Glucose, lactate and amino acids in red blood cell based perfusate of pig kidneys during normothermic perfusion after warm or cold ischemia

Pig kidneys were perfused outside the body at body temperature with a perfusate based on red blood cells, an approach being developed to preserve donor kidneys and judge their quality before transplantation. Kidneys were either reperfused immediately after retrieval (controls), had their artery and vein clamped for 60 minutes before retrieval (warm ischemia), or were stored on ice in a preservation solution for 22 hours (cold ischemia). Perfusate was sampled before the kidney was connected and then during four hours of perfusion, and glucose, lactate and amino acids were measured.

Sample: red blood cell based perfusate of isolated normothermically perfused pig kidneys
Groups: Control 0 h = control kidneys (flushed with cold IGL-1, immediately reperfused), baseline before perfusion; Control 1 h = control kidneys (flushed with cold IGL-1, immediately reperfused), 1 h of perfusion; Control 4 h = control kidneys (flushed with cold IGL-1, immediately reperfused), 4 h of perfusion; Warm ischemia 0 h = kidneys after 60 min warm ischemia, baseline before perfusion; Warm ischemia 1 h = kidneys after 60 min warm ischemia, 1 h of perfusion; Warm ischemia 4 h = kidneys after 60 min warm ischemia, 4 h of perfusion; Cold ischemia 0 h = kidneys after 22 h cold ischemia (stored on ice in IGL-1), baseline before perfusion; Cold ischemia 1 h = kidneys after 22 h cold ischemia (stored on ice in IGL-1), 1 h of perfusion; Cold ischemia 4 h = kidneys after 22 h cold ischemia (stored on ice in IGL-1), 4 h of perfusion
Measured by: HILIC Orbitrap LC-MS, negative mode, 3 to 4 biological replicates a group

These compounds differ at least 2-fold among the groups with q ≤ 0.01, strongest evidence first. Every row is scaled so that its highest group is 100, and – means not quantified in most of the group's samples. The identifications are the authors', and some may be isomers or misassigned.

name	Control 0 h	Control 1 h	Control 4 h	Warm ischemia 0 h	Warm ischemia 1 h	Warm ischemia 4 h	Cold ischemia 0 h	Cold ischemia 1 h	Cold ischemia 4 h
Methionine	<1	36	100	<1	15	46	<1	32	80
Tryptophan	2	40	100	2	15	37	2	32	63
Tyrosine	2	40	100	2	16	38	3	32	63
Threonine	2	51	100	3	20	41	2	36	65
Serine	1	75	100	2	11	49	2	52	65
Phenylalanine	2	45	100	3	17	44	3	35	71
Leucine or Isoleucine	3	51	100	4	24	47	4	39	69
Asparagine	2	85	100	2	10	28	2	46	51
Proline	5	70	100	6	34	73	6	57	89
Valine	4	53	100	8	27	49	7	40	73
Glycine	10	68	100	10	42	71	10	49	68
Ornithine	9	45	100	9	19	44	9	32	50
Alanine	5	11	68	5	34	100	7	22	73
Lactic acid	6	7	56	6	40	100	10	14	92
Lysine	14	43	100	14	19	40	14	30	59
Glutamine	100	53	8	96	58	27	95	33	13
Glutamic acid	18	80	25	18	50	100	19	68	38
Arginine	26	94	100	25	34	32	28	55	46

Most amino acids climb steeply over perfusion in every group, reaching their highest levels in control kidneys at 4 h, while glutamine falls over time, in line with the kidney's known uptake of glutamine. Lactate and alanine are highest after warm ischemia at 4 h, and lactate is nearly as high in cold-ischemic kidneys, suggesting more anaerobic metabolism in injured kidneys. The baseline samples reflect the perfusate before it met the kidney, and the red blood cells in the circuit can themselves make lactate, so not every change comes from the kidney.